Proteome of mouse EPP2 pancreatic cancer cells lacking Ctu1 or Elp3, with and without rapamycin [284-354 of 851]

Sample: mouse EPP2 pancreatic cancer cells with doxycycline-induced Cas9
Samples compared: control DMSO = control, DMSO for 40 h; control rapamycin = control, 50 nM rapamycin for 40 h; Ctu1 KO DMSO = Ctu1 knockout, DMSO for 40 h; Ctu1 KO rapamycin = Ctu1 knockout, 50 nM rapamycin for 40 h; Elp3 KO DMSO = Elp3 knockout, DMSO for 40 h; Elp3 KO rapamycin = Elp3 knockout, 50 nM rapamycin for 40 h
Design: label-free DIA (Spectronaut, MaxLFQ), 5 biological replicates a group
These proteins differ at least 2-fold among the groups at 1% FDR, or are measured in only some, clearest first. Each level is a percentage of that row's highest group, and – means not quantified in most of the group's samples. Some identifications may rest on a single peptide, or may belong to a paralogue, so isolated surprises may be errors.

Cpeb4 Cytoplasmic polyadenylation element-binding protein 4	control DMSO = 45, control rapamycin = 41, Ctu1 KO DMSO = 62, Ctu1 KO rapamycin = 86, Elp3 KO DMSO = 74, Elp3 KO rapamycin = 100
Arhgdib Rho GDP-dissociation inhibitor 2	control DMSO = 36, control rapamycin = 55, Ctu1 KO DMSO = 52, Ctu1 KO rapamycin = 100, Elp3 KO DMSO = 54, Elp3 KO rapamycin = 79
Heatr1 HEAT repeat-containing protein 1	control DMSO = 100, control rapamycin = 69, Ctu1 KO DMSO = 80, Ctu1 KO rapamycin = 46, Elp3 KO DMSO = 79, Elp3 KO rapamycin = 39
B3galt6 Beta-1,3-galactosyltransferase 6	control DMSO = 49, control rapamycin = 65, Ctu1 KO DMSO = 59, Ctu1 KO rapamycin = 98, Elp3 KO DMSO = 70, Elp3 KO rapamycin = 100
Blm RecQ-like DNA helicase BLM	control DMSO = 100, control rapamycin = 84, Ctu1 KO DMSO = 73, Ctu1 KO rapamycin = 43, Elp3 KO DMSO = 67, Elp3 KO rapamycin = 43
Rad54l DNA repair and recombination protein RAD54-like	control DMSO = 100, control rapamycin = 69, Ctu1 KO DMSO = 99, Ctu1 KO rapamycin = 48, Elp3 KO DMSO = 85, Elp3 KO rapamycin = 47
Parp4 Protein mono-ADP-ribosyltransferase PARP4	control DMSO = 42, control rapamycin = 47, Ctu1 KO DMSO = 53, Ctu1 KO rapamycin = 93, Elp3 KO DMSO = 55, Elp3 KO rapamycin = 100
Rufy1 RUN and FYVE domain-containing protein 1	control DMSO = 50, control rapamycin = 58, Ctu1 KO DMSO = 63, Ctu1 KO rapamycin = 93, Elp3 KO DMSO = 67, Elp3 KO rapamycin = 100
Nuf2 Kinetochore protein Nuf2	control DMSO = 100, control rapamycin = 92, Ctu1 KO DMSO = 82, Ctu1 KO rapamycin = 51, Elp3 KO DMSO = 71, Elp3 KO rapamycin = 47
Wdr76 WD repeat-containing protein 76	control DMSO = 100, control rapamycin = 66, Ctu1 KO DMSO = 90, Ctu1 KO rapamycin = 42, Elp3 KO DMSO = 80, Elp3 KO rapamycin = 49
Chaf1a Chromatin assembly factor 1 subunit A	control DMSO = 100, control rapamycin = 87, Ctu1 KO DMSO = 92, Ctu1 KO rapamycin = 47, Elp3 KO DMSO = 84, Elp3 KO rapamycin = 43
Aida Axin interactor, dorsalization-associated protein	control DMSO = 45, control rapamycin = 70, Ctu1 KO DMSO = 60, Ctu1 KO rapamycin = 95, Elp3 KO DMSO = 63, Elp3 KO rapamycin = 100
Snw1 SNW domain-containing protein 1	control DMSO = 100, control rapamycin = 92, Ctu1 KO DMSO = 75, Ctu1 KO rapamycin = 48, Elp3 KO DMSO = 74, Elp3 KO rapamycin = 52
Prss23 Serine protease 23	control DMSO = 39, control rapamycin = 57, Ctu1 KO DMSO = 47, Ctu1 KO rapamycin = 94, Elp3 KO DMSO = 53, Elp3 KO rapamycin = 100
Zfc3h1 Zinc finger, C3H1-type containing	control DMSO = 100, control rapamycin = 76, Ctu1 KO DMSO = 62, Ctu1 KO rapamycin = 49, Elp3 KO DMSO = 60, Elp3 KO rapamycin = 53
Nop14 Nucleolar protein 14	control DMSO = 100, control rapamycin = 73, Ctu1 KO DMSO = 61, Ctu1 KO rapamycin = 39, Elp3 KO DMSO = 73, Elp3 KO rapamycin = 42
Marcksl1 MARCKS-related protein	control DMSO = 100, control rapamycin = 79, Ctu1 KO DMSO = 69, Ctu1 KO rapamycin = 35, Elp3 KO DMSO = 46, Elp3 KO rapamycin = 26
Osbpl3 Oxysterol-binding protein-related protein 3	control DMSO = 44, control rapamycin = 67, Ctu1 KO DMSO = 63, Ctu1 KO rapamycin = 100, Elp3 KO DMSO = 70, Elp3 KO rapamycin = 96
Ckb Creatine kinase B-type	control DMSO = 33, control rapamycin = 41, Ctu1 KO DMSO = 58, Ctu1 KO rapamycin = 100, Elp3 KO DMSO = 56, Elp3 KO rapamycin = 79
Hmga2 High mobility group protein HMGI-C	control DMSO = 45, control rapamycin = 78, Ctu1 KO DMSO = 52, Ctu1 KO rapamycin = 91, Elp3 KO DMSO = 61, Elp3 KO rapamycin = 100
Snrpa1 U2 small nuclear ribonucleoprotein A'	control DMSO = 100, control rapamycin = 72, Ctu1 KO DMSO = 72, Ctu1 KO rapamycin = 50, Elp3 KO DMSO = 69, Elp3 KO rapamycin = 51
Tex264 Testis-expressed protein 264 homolog	control DMSO = 41, control rapamycin = 58, Ctu1 KO DMSO = 60, Ctu1 KO rapamycin = 100, Elp3 KO DMSO = 58, Elp3 KO rapamycin = 95
Gnl3 Guanine nucleotide-binding protein-like 3	control DMSO = 100, control rapamycin = 67, Ctu1 KO DMSO = 72, Ctu1 KO rapamycin = 50, Elp3 KO DMSO = 75, Elp3 KO rapamycin = 54
Baz1a Bromodomain adjacent to zinc finger domain protein 1A	control DMSO = 100, control rapamycin = 74, Ctu1 KO DMSO = 74, Ctu1 KO rapamycin = 43, Elp3 KO DMSO = 69, Elp3 KO rapamycin = 41
Akr1c18 Aldo-keto reductase family 1 member C18	control DMSO = 32, control rapamycin = 39, Ctu1 KO DMSO = 43, Ctu1 KO rapamycin = 61, Elp3 KO DMSO = 56, Elp3 KO rapamycin = 100
Esf1 ESF1 homolog	control DMSO = 100, control rapamycin = 67, Ctu1 KO DMSO = 72, Ctu1 KO rapamycin = 40, Elp3 KO DMSO = 100, Elp3 KO rapamycin = 54
Alg13 UDP-N-acetylglucosamine transferase subunit ALG13	control DMSO = 100, control rapamycin = 53, Ctu1 KO DMSO = 59, Ctu1 KO rapamycin = 28, Elp3 KO DMSO = 57, Elp3 KO rapamycin = 26
Qser1 Glutamine and serine-rich protein 1	control DMSO = 100, control rapamycin = 80, Ctu1 KO DMSO = 89, Ctu1 KO rapamycin = 50, Elp3 KO DMSO = 77, Elp3 KO rapamycin = 50
Cstb Cystatin-B	control DMSO = 41, control rapamycin = 66, Ctu1 KO DMSO = 50, Ctu1 KO rapamycin = 89, Elp3 KO DMSO = 59, Elp3 KO rapamycin = 100
Rlf Rearranged L-myc fusion sequence	control DMSO = 100, control rapamycin = 80, Ctu1 KO DMSO = 75, Ctu1 KO rapamycin = 48, Elp3 KO DMSO = 69, Elp3 KO rapamycin = 55
Prph Peripherin	control DMSO = 41, control rapamycin = 35, Ctu1 KO DMSO = 65, Ctu1 KO rapamycin = 66, Elp3 KO DMSO = 96, Elp3 KO rapamycin = 100
Rasa4 Ras GTPase-activating protein 4	control DMSO = 45, control rapamycin = 70, Ctu1 KO DMSO = 38, Ctu1 KO rapamycin = 85, Elp3 KO DMSO = 40, Elp3 KO rapamycin = 100
Them6 Protein THEM6	control DMSO = 100, control rapamycin = 64, Ctu1 KO DMSO = 67, Ctu1 KO rapamycin = 42, Elp3 KO DMSO = 61, Elp3 KO rapamycin = 42
Tom1 Target of Myb1 membrane trafficking protein	control DMSO = 46, control rapamycin = 57, Ctu1 KO DMSO = 54, Ctu1 KO rapamycin = 96, Elp3 KO DMSO = 55, Elp3 KO rapamycin = 100
Mutyh Adenine DNA glycosylase	control DMSO = 100, control rapamycin = 65, Ctu1 KO DMSO = 47, Ctu1 KO rapamycin = 27, Elp3 KO DMSO = 28, Elp3 KO rapamycin = 22
Gdi1 Rab GDP dissociation inhibitor alpha	control DMSO = 43, control rapamycin = 63, Ctu1 KO DMSO = 50, Ctu1 KO rapamycin = 93, Elp3 KO DMSO = 53, Elp3 KO rapamycin = 100
Znf106 Zinc finger protein 106	control DMSO = 100, control rapamycin = 78, Ctu1 KO DMSO = 67, Ctu1 KO rapamycin = 42, Elp3 KO DMSO = 65, Elp3 KO rapamycin = 50
Abcd1 ATP-binding cassette sub-family D member 1	control DMSO = 42, control rapamycin = 51, Ctu1 KO DMSO = 56, Ctu1 KO rapamycin = 100, Elp3 KO DMSO = 35, Elp3 KO rapamycin = 97
Kif20a Kinesin-like protein KIF20A	control DMSO = 100, control rapamycin = 75, Ctu1 KO DMSO = 81, Ctu1 KO rapamycin = 50, Elp3 KO DMSO = 72, Elp3 KO rapamycin = 45
Poglut3 Protein O-glucosyltransferase 3	control DMSO = 37, control rapamycin = 58, Ctu1 KO DMSO = 62, Ctu1 KO rapamycin = 100, Elp3 KO DMSO = 62, Elp3 KO rapamycin = 76
Gsto1 Glutathione S-transferase omega-1	control DMSO = 47, control rapamycin = 61, Ctu1 KO DMSO = 58, Ctu1 KO rapamycin = 85, Elp3 KO DMSO = 63, Elp3 KO rapamycin = 100
Ccdc85c Coiled-coil domain-containing protein 85C	control DMSO = 100, control rapamycin = 88, Ctu1 KO DMSO = 71, Ctu1 KO rapamycin = 38, Elp3 KO DMSO = 58, Elp3 KO rapamycin = 39
Cdr2l Cerebellar degeneration-related protein 2-like	control DMSO = 45, control rapamycin = 46, Ctu1 KO DMSO = 72, Ctu1 KO rapamycin = 100, Elp3 KO DMSO = 87, Elp3 KO rapamycin = 97
Tmem19 Transmembrane protein 19	control DMSO = 39, control rapamycin = 47, Ctu1 KO DMSO = 49, Ctu1 KO rapamycin = 100, Elp3 KO DMSO = 63, Elp3 KO rapamycin = 90
ENSEMBL:ENSBTAP00000037665 taurus) similar to Pregnancy zone protein, partial	control DMSO = 24, control rapamycin = 35, Ctu1 KO DMSO = 37, Ctu1 KO rapamycin = 81, Elp3 KO DMSO = 61, Elp3 KO rapamycin = 100
Cdc40 Pre-mRNA-processing factor 17	control DMSO = 100, control rapamycin = 80, Ctu1 KO DMSO = 72, Ctu1 KO rapamycin = 38, Elp3 KO DMSO = 75, Elp3 KO rapamycin = 43
Rcn3 Reticulocalbin-3	control DMSO = 29, control rapamycin = 100, Ctu1 KO DMSO = 62, Ctu1 KO rapamycin = 98, Elp3 KO DMSO = 94, Elp3 KO rapamycin = 90
Fam114a1 Protein Noxp20	control DMSO = 31, control rapamycin = 63, Ctu1 KO DMSO = 41, Ctu1 KO rapamycin = 100, Elp3 KO DMSO = 39, Elp3 KO rapamycin = 85
Acp6 Lysophosphatidic acid phosphatase type 6	control DMSO = 47, control rapamycin = 49, Ctu1 KO DMSO = 55, Ctu1 KO rapamycin = 91, Elp3 KO DMSO = 73, Elp3 KO rapamycin = 100
Pea15 Astrocytic phosphoprotein PEA-15	control DMSO = 36, control rapamycin = 64, Ctu1 KO DMSO = 43, Ctu1 KO rapamycin = 94, Elp3 KO DMSO = 48, Elp3 KO rapamycin = 100
Sh3bgrl Adapter Sh3bgrl	control DMSO = 47, control rapamycin = 68, Ctu1 KO DMSO = 69, Ctu1 KO rapamycin = 99, Elp3 KO DMSO = 73, Elp3 KO rapamycin = 100
Phf10 PHD finger protein 10	control DMSO = 100, control rapamycin = 68, Ctu1 KO DMSO = 77, Ctu1 KO rapamycin = 49, Elp3 KO DMSO = 91, Elp3 KO rapamycin = 50
Nbeal1 Neurobeachin like 1	control DMSO = 40, control rapamycin = 57, Ctu1 KO DMSO = 57, Ctu1 KO rapamycin = 96, Elp3 KO DMSO = 58, Elp3 KO rapamycin = 100
Plin2 Perilipin-2	control DMSO = 47, control rapamycin = 50, Ctu1 KO DMSO = 67, Ctu1 KO rapamycin = 96, Elp3 KO DMSO = 74, Elp3 KO rapamycin = 100
Fhl2 Four and a half LIM domains protein 2	control DMSO = 42, control rapamycin = 53, Ctu1 KO DMSO = 63, Ctu1 KO rapamycin = 100, Elp3 KO DMSO = 69, Elp3 KO rapamycin = 83
Oard1 ADP-ribose glycohydrolase OARD1	control DMSO = 100, control rapamycin = 88, Ctu1 KO DMSO = 84, Ctu1 KO rapamycin = 52, Elp3 KO DMSO = 77, Elp3 KO rapamycin = 47
Parp2 Poly [ADP-ribose] polymerase 2	control DMSO = 100, control rapamycin = 72, Ctu1 KO DMSO = 83, Ctu1 KO rapamycin = 49, Elp3 KO DMSO = 75, Elp3 KO rapamycin = 51
Nudt16l1 Tudor-interacting repair regulator protein	control DMSO = 100, control rapamycin = 76, Ctu1 KO DMSO = 72, Ctu1 KO rapamycin = 46, Elp3 KO DMSO = 59, Elp3 KO rapamycin = 48
Zfp292 Zinc finger protein 292	control DMSO = 100, control rapamycin = 82, Ctu1 KO DMSO = 65, Ctu1 KO rapamycin = 48, Elp3 KO DMSO = 55, Elp3 KO rapamycin = 43
Gnpda1 Glucosamine-6-phosphate deaminase 1	control DMSO = 35, control rapamycin = 53, Ctu1 KO DMSO = 41, Ctu1 KO rapamycin = 100, Elp3 KO DMSO = 56, Elp3 KO rapamycin = 76
Anxa2 Annexin A2	control DMSO = 49, control rapamycin = 67, Ctu1 KO DMSO = 56, Ctu1 KO rapamycin = 87, Elp3 KO DMSO = 63, Elp3 KO rapamycin = 100
Fdft1 Squalene synthase	control DMSO = 88, control rapamycin = 100, Ctu1 KO DMSO = 68, Ctu1 KO rapamycin = 45, Elp3 KO DMSO = 53, Elp3 KO rapamycin = 44
Bub1 Mitotic checkpoint serine/threonine-protein kinase BUB1	control DMSO = 100, control rapamycin = 89, Ctu1 KO DMSO = 86, Ctu1 KO rapamycin = 56, Elp3 KO DMSO = 76, Elp3 KO rapamycin = 46
Htra1 Serine protease HTRA1	control DMSO = 30, control rapamycin = 34, Ctu1 KO DMSO = 50, Ctu1 KO rapamycin = 100, Elp3 KO DMSO = 70, Elp3 KO rapamycin = 94
Rai14 Ankycorbin	control DMSO = 49, control rapamycin = 64, Ctu1 KO DMSO = 59, Ctu1 KO rapamycin = 100, Elp3 KO DMSO = 55, Elp3 KO rapamycin = 94
Rpl22l1 Ribosomal protein eL22-like 1	control DMSO = 81, control rapamycin = 46, Ctu1 KO DMSO = 100, Ctu1 KO rapamycin = 58, Elp3 KO DMSO = 90, Elp3 KO rapamycin = 46
Prp4k Serine/threonine-protein kinase PRP4 homolog	control DMSO = 100, control rapamycin = 65, Ctu1 KO DMSO = 64, Ctu1 KO rapamycin = 40, Elp3 KO DMSO = 60, Elp3 KO rapamycin = 48
Fut8 Alpha-(1,6)-fucosyltransferase	control DMSO = 46, control rapamycin = 72, Ctu1 KO DMSO = 64, Ctu1 KO rapamycin = 100, Elp3 KO DMSO = 71, Elp3 KO rapamycin = 96
Serpinb9 Leukocyte elastase inhibitor	control DMSO = 44, control rapamycin = 45, Ctu1 KO DMSO = 60, Ctu1 KO rapamycin = 100, Elp3 KO DMSO = 65, Elp3 KO rapamycin = 97
Dhx40 Probable ATP-dependent RNA helicase DHX40	control DMSO = 100, control rapamycin = 82, Ctu1 KO DMSO = 66, Ctu1 KO rapamycin = 52, Elp3 KO DMSO = 58, Elp3 KO rapamycin = 48
Ubr7 Putative E3 ubiquitin-protein ligase UBR7	control DMSO = 100, control rapamycin = 71, Ctu1 KO DMSO = 75, Ctu1 KO rapamycin = 37, Elp3 KO DMSO = 76, Elp3 KO rapamycin = 51